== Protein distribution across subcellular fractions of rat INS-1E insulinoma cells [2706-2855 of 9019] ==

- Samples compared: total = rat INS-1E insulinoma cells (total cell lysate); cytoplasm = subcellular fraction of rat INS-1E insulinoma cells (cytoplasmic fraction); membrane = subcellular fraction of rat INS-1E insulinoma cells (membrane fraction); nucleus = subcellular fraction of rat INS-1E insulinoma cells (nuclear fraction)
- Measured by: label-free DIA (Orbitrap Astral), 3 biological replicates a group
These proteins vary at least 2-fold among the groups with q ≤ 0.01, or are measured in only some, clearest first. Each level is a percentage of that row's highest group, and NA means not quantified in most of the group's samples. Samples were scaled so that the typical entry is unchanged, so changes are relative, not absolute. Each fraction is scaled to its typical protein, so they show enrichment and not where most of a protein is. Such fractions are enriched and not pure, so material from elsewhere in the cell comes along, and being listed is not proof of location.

von Willebrand factor A domain-containing protein 5A (Vwa5al1) [A0A8I5Y0W2]: total = 43, cytoplasm = 100, membrane = 9, nucleus = 9; Fibrinogen silencer-binding protein (Fsbp) [D3ZXW3]: total = 9, cytoplasm = NA, membrane = 4, nucleus = 100; DNA replication complex GINS protein PSF3 (Gins3) [D3Z9I4]: total = 40, cytoplasm = 100, membrane = NA, nucleus = 2; G protein-regulated inducer of neurite outgrowth 1 (Gprin1) [A0A8I6AJM0]: total = 38, cytoplasm = 7, membrane = 69, nucleus = 100; Homer protein homolog 1 (Homer1) [A0A0H2UI35]: total = 14, cytoplasm = 11, membrane = 14, nucleus = 100; Centrosomal protein of 78 kDa (Cep78) [F1LP29]: total = 25, cytoplasm = 59, membrane = 8, nucleus = 100; Chromodomain-helicase-DNA-binding protein 7 (Chd7) [D3ZAP7]: total = 39, cytoplasm = 9, membrane = 100, nucleus = 96; Sodium-coupled neutral amino acid transporter 4 (Slc38a4) [Q9EQ25]: total = 40, cytoplasm = 3, membrane = 55, nucleus = 100; TP53-binding protein 1 (Tp53bp1) [F1M842]: total = 14, cytoplasm = 9, membrane = 100, nucleus = 11; Mediator of RNA polymerase II transcription subunit 14 (Med14) [A0A1W2Q643]: total = 40, cytoplasm = 7, membrane = 100, nucleus = 73; E3 ubiquitin-protein ligase RNF123 (Rnf123) [D3ZXK7]: total = 38, cytoplasm = 100, membrane = 6, nucleus = 13; Eukaryotic translation initiation factor 3 subunit J (Eif3j) [A0JPM9]: total = 32, cytoplasm = 100, membrane = 52, nucleus = 8; Pantothenate kinase 2 (Pank2) [F1LT70]: total = 35, cytoplasm = 100, membrane = 8, nucleus = 5; Calcium uniporter protein (Mcu) [M0RDI5]: total = 9, cytoplasm = NA, membrane = 8, nucleus = 100; Lysine-specific demethylase 7A (Kdm7a) [A0A8I6AQU2]: total = 10, cytoplasm = NA, membrane = 8, nucleus = 100; Calcium uptake protein 3, mitochondrial (Micu3) [A0A8I6A2H6]: total = 10, cytoplasm = NA, membrane = 12, nucleus = 100; Methylthioribulose-1-phosphate dehydratase (Apip) [D3ZUI1]: total = 35, cytoplasm = 100, membrane = 3, nucleus = 6; Calmodulin-like protein 4 (Calml4) [F7F9Q8]: total = 27, cytoplasm = 100, membrane = 2, nucleus = 6; Disks large homolog 5 (Dlg5) [A0A8I6GLX4]: total = 15, cytoplasm = 8, membrane = 15, nucleus = 100; Rac GTPase-activating protein 1 (Racgap1) [A0ABK0M4T8]: total = 18, cytoplasm = 9, membrane = 30, nucleus = 100; GABA type A receptor associated protein like 1 (Gabarapl1) [A0A8L2RBX1]: total = 19, cytoplasm = 100, membrane = 11, nucleus = 7; UV excision repair protein RAD23 homolog B (Rad23b) [Q4KMA2]: total = 23, cytoplasm = 100, membrane = 3, nucleus = 3; Translation initiation factor eIF2 assembly protein (Cdc123) [Q62834]: total = 42, cytoplasm = 100, membrane = 7, nucleus = 6; T-complex protein 1 subunit alpha (Tcp1) [P28480]: total = 38, cytoplasm = 100, membrane = 39, nucleus = 8; WD repeat-containing protein 75 (Wdr75) [A0A0G2K9A7]: total = 22, cytoplasm = 8, membrane = 43, nucleus = 100; T-complex protein 1 subunit theta (Cct8) [D4ACB8]: total = 39, cytoplasm = 100, membrane = 35, nucleus = 9; Condensin-2 complex subunit H2 (Ncaph2) [A0A0G2K4H8]: total = 27, cytoplasm = 8, membrane = 100, nucleus = 39; Hsp90 co-chaperone Cdc37-like 1 (Cdc37l1) [A0A8I5ZXN0]: total = 25, cytoplasm = 100, membrane = NA, nucleus = 4.
Neuroendocrine convertase 2 (Pcsk2) [P28841]: total = 51, cytoplasm = 6, membrane = 100, nucleus = 74; Cytosol aminopeptidase (Lap3) [Q68FS4]: total = 64, cytoplasm = 100, membrane = 32, nucleus = 10; G protein-coupled receptor 158 (Gpr158) [A0A0A0MY13]: total = 35, cytoplasm = 7, membrane = 57, nucleus = 100; Exocyst complex component (Exoc6b) [A0A0G2JYR1]: total = 36, cytoplasm = 100, membrane = 16, nucleus = 9; Mammalian ependymin-related protein 1 (Epdr1) [Q5XII0]: total = 40, cytoplasm = 6, membrane = 100, nucleus = 22; Nucleoside triphosphate diphosphohydrolase 3 (Entpd3) [A6I415]: total = 74, cytoplasm = 8, membrane = 97, nucleus = 100; Nectin cell adhesion molecule 2 (Nectin2) [Q5FVC5]: total = 39, cytoplasm = 5, membrane = 44, nucleus = 100; Anion exchange protein (Slc4a2) [A0A8I5Y5U0]: total = 45, cytoplasm = 6, membrane = 100, nucleus = 46; NOP2/Sun RNA methyltransferase 6 (Nsun6) [B1WC69]: total = 30, cytoplasm = 100, membrane = 7, nucleus = 5; Dynactin 3-like 1 (Dctn3) [A0A8I6ACK1]: total = 35, cytoplasm = 100, membrane = 7, nucleus = 30; Biogenesis of lysosome-related organelles complex 1 subunit 6 (Bloc1s6) [Q4V8A6]: total = 41, cytoplasm = 100, membrane = 15, nucleus = 8; Zinc finger, BED-type containing 6 (Zbed6) [A0A8I6ACD0]: total = 20, cytoplasm = 7, membrane = 35, nucleus = 100; Acidic leucine-rich nuclear phosphoprotein 32 family member B (Anp32b) [Q9EST6]: total = 58, cytoplasm = 100, membrane = 11, nucleus = 7; Catenin alpha-1 (Ctnna1) [Q5U302]: total = 18, cytoplasm = 9, membrane = 14, nucleus = 100; H/ACA ribonucleoprotein complex subunit 2 (Nhp2) [A6HE60]: total = 17, cytoplasm = 7, membrane = 65, nucleus = 100; Histone acetyltransferase KAT6A (Kat6a) [Q5TKR9]: total = 9, cytoplasm = NA, membrane = 8, nucleus = 100; Kelch-like protein 7 (Klhl7) [Q5XHZ6]: total = 9, cytoplasm = 8, membrane = 13, nucleus = 100; DCN1-like protein (Dcun1d2) [A0A0U1RRP2]: total = 40, cytoplasm = 100, membrane = 4, nucleus = 5; Protein disulfide-isomerase (P4hb) [P04785]: total = 56, cytoplasm = 3, membrane = 100, nucleus = 31; Jade family PHD finger 2 (Jade2) [A0ABK0LGU8]: total = 29, cytoplasm = 10, membrane = 87, nucleus = 100; T-complex protein 1 subunit epsilon (Cct5) [Q68FQ0]: total = 46, cytoplasm = 100, membrane = 38, nucleus = 9; WD repeat domain 4 (Wdr4) [D4A0Q3]: total = 29, cytoplasm = 100, membrane = 2, nucleus = 3; Protein LTV1 homolog (Ltv1) [Q68FR7]: total = 29, cytoplasm = 100, membrane = 9, nucleus = 9; Transcription initiation factor TFIID subunit (Taf1) [A0A8I6A7M0]: total = 26, cytoplasm = 8, membrane = 50, nucleus = 100; Neurogenic differentiation factor (Neurod2) [A0A8I6A9H9]: total = 11, cytoplasm = NA, membrane = 7, nucleus = 100; STING ER exit protein (Steep1) [D4A067]: total = 21, cytoplasm = 29, membrane = 6, nucleus = 100; Ubiquitin carboxyl-terminal hydrolase 54 (Usp54) [Q6IE24]: total = 12, cytoplasm = 9, membrane = 8, nucleus = 100; Family with sequence similarity 120 member B (Fam120b) [A0ABK0LAN6]: total = 13, cytoplasm = 9, membrane = 13, nucleus = 100.
Mediator complex subunit 12 (Med12) [A0A096MKF8]: total = 37, cytoplasm = 9, membrane = 100, nucleus = 30; Ligand dependent nuclear receptor corepressor (Lcor) [A0A8I5Y016]: total = 8, cytoplasm = NA, membrane = 8, nucleus = 100; Kunitz-type protease inhibitor 1 (Spint1) [Q4V8Q2]: total = 50, cytoplasm = 4, membrane = 100, nucleus = 52; Myeloid-derived growth factor (Mydgf) [A0A8I5ZTQ0]: total = 62, cytoplasm = 4, membrane = 100, nucleus = 18; Charged multivesicular body protein 2B (Chmp2b) [F1M8B7]: total = 34, cytoplasm = 100, membrane = 3, nucleus = 7; TNF receptor-associated factor (Traf4) [B1WC90]: total = 13, cytoplasm = 8, membrane = 11, nucleus = 100; mitogen-activated protein kinase (Mapk13) [G3V618]: total = 35, cytoplasm = 100, membrane = 6, nucleus = 6; Protein arginine N-methyltransferase 6 (Prmt6) [D4A307]: total = 41, cytoplasm = 100, membrane = NA, nucleus = 5; Bifunctional coenzyme A synthase (Coasy) [Q5XIA5]: total = 45, cytoplasm = 100, membrane = 18, nucleus = 8; ADP-ribosylation factor-related protein 1 (Arfrp1) [Q63055]: total = 35, cytoplasm = 8, membrane = 100, nucleus = 19; Galectin (Lgalsl) [B4F7A3]: total = 25, cytoplasm = 100, membrane = 3, nucleus = 33; Intraflagellar transport 27 (Ift27) [A0A8I5ZYK4]: total = 30, cytoplasm = 100, membrane = 8, nucleus = 9; RING-type E3 ubiquitin transferase (Trim27) [B5DFI5]: total = 14, cytoplasm = 9, membrane = 15, nucleus = 100; Endosomal transmembrane epsin interactor 2 (Entrep2) [A0ABK0LRU4]: total = 17, cytoplasm = 8, membrane = 32, nucleus = 100; DNA replication complex GINS protein PSF1 (Gins1) [A6KHH3]: total = 37, cytoplasm = 100, membrane = 8, nucleus = 3; Guanine nucleotide-binding protein subunit gamma (Gng4) [A0A8I6AF64]: total = 68, cytoplasm = 6, membrane = 100, nucleus = 78; Nucleoside diphosphate kinase B (Nme2) [P19804]: total = 32, cytoplasm = 100, membrane = 5, nucleus = 49; Poly(ADP-ribose) glycohydrolase (Parg) [Q9QYM2]: total = 39, cytoplasm = 100, membrane = 19, nucleus = 9; Protein disulfide isomerase Creld2 (Creld2) [Q4G063]: total = 63, cytoplasm = 4, membrane = 100, nucleus = 21; ATP synthase peripheral stalk subunit b, mitochondrial (Atp5pb) [P19511]: total = 37, cytoplasm = 2, membrane = 100, nucleus = 14; Activator of basal transcription 1 (Abt1) [Q4KLM5]: total = 9, cytoplasm = NA, membrane = 10, nucleus = 100; Nucleolar protein 4 (Nol4) [D4A3P4]: total = 18, cytoplasm = 10, membrane = 31, nucleus = 100; Trafficking protein particle complex subunit 11 (Trappc11) [A0A0G2K1K5]: total = 40, cytoplasm = 100, membrane = 32, nucleus = 8; Hamartin (Tsc1) [Q9Z136]: total = 32, cytoplasm = 100, membrane = 6, nucleus = 8; Sialate O-acetylesterase (Siae) [A0A0A0MY22]: total = 37, cytoplasm = 6, membrane = 100, nucleus = 8; Protein GPR107 (Gpr107) [D3ZWZ9]: total = 36, cytoplasm = 9, membrane = 100, nucleus = 22; 26S proteasome non-ATPase regulatory subunit 6 (Psmd6) [A0ABK0M4M7]: total = 45, cytoplasm = 100, membrane = 18, nucleus = 8; RNA helicase (Ddx19a) [A0A8J8Y6U2]: total = 30, cytoplasm = 100, membrane = 9, nucleus = 13.
Ubiquitin carboxyl-terminal hydrolase 48 (Usp48) [F1M9B3]: total = 41, cytoplasm = 10, membrane = 100, nucleus = 46; Trafficking protein particle complex subunit 13 (Trappc13) [Q5M887]: total = 36, cytoplasm = 100, membrane = 28, nucleus = 7; R-spondin 4 (Rspo4) [D4ACX0]: total = 45, cytoplasm = 8, membrane = 100, nucleus = 85; Presequence translocase associated motor 16 (Pam16) [A0A8I5ZMD9]: total = 49, cytoplasm = NA, membrane = 100, nucleus = 9; NADH-ubiquinone oxidoreductase chain 5 (Mt-nd5) [P11661]: total = 11, cytoplasm = 1, membrane = 12, nucleus = 100; FHF complex subunit HOOK-interacting protein 1B (Fhip1b) [A0A8L2UJU3]: total = 36, cytoplasm = 100, membrane = 9, nucleus = 8; O-acyl-ADP-ribose deacylase 1 (Oard1) [A0A8I5ZU86]: total = 34, cytoplasm = 100, membrane = 15, nucleus = 6; Prolow-density lipoprotein receptor-related protein 1 (Lrp1) [G3V928]: total = 50, cytoplasm = 8, membrane = 78, nucleus = 100; Phosphoglucomutase 2-like 1 (Pgm2l1) [D3Z955]: total = 35, cytoplasm = 100, membrane = 3, nucleus = NA; 5'-3' exoribonuclease (Xrn2) [D4A914]: total = 26, cytoplasm = 8, membrane = 48, nucleus = 100; Exocyst complex component (Exoc6) [A0A8I6ADF6]: total = 30, cytoplasm = 100, membrane = 14, nucleus = 7; Gem-interacting protein (Gmip) [D3ZA46]: total = 43, cytoplasm = 100, membrane = 8, nucleus = 13; Beta-mannosidase (Manba) [A0ABK0M2P7]: total = 57, cytoplasm = 7, membrane = 100, nucleus = 24; Acid phosphatase 6, lysophosphatidic (Acp6) [Q4FZU0]: total = 71, cytoplasm = 2, membrane = 100, nucleus = 30; USP6 N-terminal-like protein (Usp6nl) [A0A8I6AXD4]: total = 15, cytoplasm = 8, membrane = 16, nucleus = 100; Zinc finger CCCH type containing 3 (Zc3h3) [A0A8I6GIY9]: total = 14, cytoplasm = 7, membrane = 8, nucleus = 100; Microtubule-associated protein 7 (Map7) [A0A8I6AJJ5]: total = 23, cytoplasm = 28, membrane = 8, nucleus = 100; CCZ1 homolog, vacuolar protein trafficking and biogenesis associated (Ccz1) [A0A140UHX9]: total = 31, cytoplasm = 100, membrane = 16, nucleus = 9; Transcription initiation factor TFIID subunit 6 (Taf6) [Q63801]: total = 24, cytoplasm = 8, membrane = 42, nucleus = 100; Structural maintenance of chromosomes protein 6 (Smc6) [D4AB26]: total = 8, cytoplasm = NA, membrane = 14, nucleus = 100; Tripeptidyl-peptidase 1 (Tpp1) [Q9EQV6]: total = 40, cytoplasm = 5, membrane = 100, nucleus = 21; Oxysterol-binding protein-related protein 1 (Osbpl1a) [Q8K4M9]: total = 40, cytoplasm = 100, membrane = 20, nucleus = 10; GPRIN family member 3 (Gprin3) [A0ABK0LZG4]: total = 47, cytoplasm = 8, membrane = 100, nucleus = 40; Keratin, type II cytoskeletal 7 (Krt7) [G3V712]: total = 37, cytoplasm = 75, membrane = 10, nucleus = 100; Gamma-glutamyl hydrolase (Ggh) [Q62867]: total = 58, cytoplasm = 7, membrane = 100, nucleus = 18; REST corepressor 2 (Rcor2) [A0A8L2UQT1]: total = 23, cytoplasm = 9, membrane = 36, nucleus = 100; G protein-coupled receptor kinase (Grk2) [A0A8I5ZSR9]: total = 48, cytoplasm = 100, membrane = 13, nucleus = 6; Zinc finger and BTB domain containing 1 (Zbtb1) [A0A8I6G5U4]: total = 13, cytoplasm = 6, membrane = 20, nucleus = 100.
CTD small phosphatase-like protein 2 (Ctdspl2) [Q5XIK8]: total = 9, cytoplasm = NA, membrane = 10, nucleus = 100; 2-hydroxyacyl-CoA lyase (Hacl1) [A0A8I6ACR4]: total = 65, cytoplasm = 6, membrane = 100, nucleus = 22; Retrotransposon Gag like 8A (Rtl8a) [A0ABK0LBU3]: total = 42, cytoplasm = 100, membrane = 9, nucleus = 11; Histone deacetylase 2 (Hdac2) [A0ABK0LVE7]: total = 18, cytoplasm = 8, membrane = 25, nucleus = 100; RNA helicase (Ddx3x) [D4ADE8]: total = 14, cytoplasm = 16, membrane = 8, nucleus = 100; Calpain-7 (Capn7) [Q499T5]: total = 38, cytoplasm = 100, membrane = 6, nucleus = 10; Glucoside xylosyltransferase 1 (Gxylt1) [Q6GX83]: total = 40, cytoplasm = 1, membrane = 100, nucleus = 30; Charged multivesicular body protein 1A (Chmp1a) [A0A8I6GLB8]: total = 34, cytoplasm = 100, membrane = 7, nucleus = 8; Phosphatidylinositol 5-phosphate 4-kinase type-2 gamma (Pip4k2c) [G3V9W5]: total = 36, cytoplasm = 100, membrane = 11, nucleus = 17; Reticulocalbin-2 (Rcn2) [Q62703]: total = 18, cytoplasm = 3, membrane = 100, nucleus = 54; Condensin-2 complex subunit D3 (Ncapd3) [A0A140UHX3]: total = 38, cytoplasm = 10, membrane = 100, nucleus = 45; PHD finger protein 19 (Phf19) [F1M1Y4]: total = 9, cytoplasm = NA, membrane = 8, nucleus = 100; Exportin 6 (Xpo6) [A0ABK0LNQ4]: total = 43, cytoplasm = 100, membrane = 7, nucleus = 7; peptidylprolyl isomerase (Nktr) [A0A8I6A540]: total = 14, cytoplasm = 26, membrane = 4, nucleus = 100; Jupiter microtubule associated homolog 2 (Jpt2) [Q5BK20]: total = 14, cytoplasm = 100, membrane = 9, nucleus = 3; Zinc finger AN1-type containing 5 (Zfand5) [A0ABK0LP98]: total = 22, cytoplasm = 100, membrane = 4, nucleus = NA; Lasp-2 (Nebl) [A6JM82]: total = 58, cytoplasm = 100, membrane = 7, nucleus = 11; Zinc finger protein 275 (Zfp275) [D3ZRH5]: total = 14, cytoplasm = 7, membrane = 12, nucleus = 100; PC4 and SFRS1-interacting protein (Psip1) [F7FJ14]: total = 13, cytoplasm = 9, membrane = 100, nucleus = 29; Nuclear receptor subfamily 2, group C, member 2 (Nr2c2) [G3V7F5]: total = 25, cytoplasm = 7, membrane = 55, nucleus = 100; Protein kinase C iota type (Prkci) [F1M7Y5]: total = 37, cytoplasm = 100, membrane = 8, nucleus = 47; Family with sequence similarity 114, member A1 (Fam114a1) [D4A777]: total = 40, cytoplasm = 100, membrane = 6, nucleus = 8; Legumain (Lgmn) [Q9R0J8]: total = 84, cytoplasm = 7, membrane = 100, nucleus = 35; Paracaspase (Malt1) [D4A980]: total = 35, cytoplasm = 100, membrane = 5, nucleus = 13; Protein phosphatase Slingshot homolog 3 (Ssh3) [Q5XIS1]: total = 43, cytoplasm = 100, membrane = 5, nucleus = 4; Serine/threonine-protein phosphatase 2A 56 kDa regulatory subunit beta isoform (Ppp2r5b) [Q80W83]: total = 38, cytoplasm = 100, membrane = 9, nucleus = 20; Importin 7 (Ipo7) [D4AE96]: total = 39, cytoplasm = 100, membrane = 9, nucleus = 40; Translocation protein SEC62 (Sec62) [Q7TP42]: total = 37, cytoplasm = 3, membrane = 100, nucleus = 14.
Receptor-type tyrosine-protein phosphatase zeta (Ptprz1) [F1LMY3]: total = 50, cytoplasm = 9, membrane = 76, nucleus = 100; Myosin regulatory light chain RLC-A (Rlc-a) [P13832]: total = 31, cytoplasm = 100, membrane = 6, nucleus = 57; DET1 partner of COP1 E3 ubiquitin ligase (Det1) [F7EXD0]: total = 10, cytoplasm = 12, membrane = 6, nucleus = 100; Kinesin-like protein (Kif18a) [A0A0G2JW74]: total = 8, cytoplasm = NA, membrane = 11, nucleus = 100; Zinc finger and BTB domain-containing protein 7A (Zbtb7a) [G3V8P6]: total = 34, cytoplasm = 8, membrane = 100, nucleus = 26; Phosphatidylinositol 4-kinase alpha (Pi4ka) [O08662]: total = 22, cytoplasm = 9, membrane = 34, nucleus = 100; Branched-chain alpha-ketoacid dehydrogenase kinase (Bckdk) [Q00972]: total = 10, cytoplasm = NA, membrane = 13, nucleus = 100; Fcf1 rRNA-processing protein (Fcf1) [Q1RP75]: total = 11, cytoplasm = NA, membrane = 11, nucleus = 100; Centrobin, centriole duplication and spindle assembly protein (Cntrob) [B2BKY8]: total = 10, cytoplasm = 9, membrane = 5, nucleus = 100; Cell division cycle 34, ubiqiutin conjugating enzyme (Cdc34) [D4A453]: total = 35, cytoplasm = 100, membrane = 2, nucleus = 3.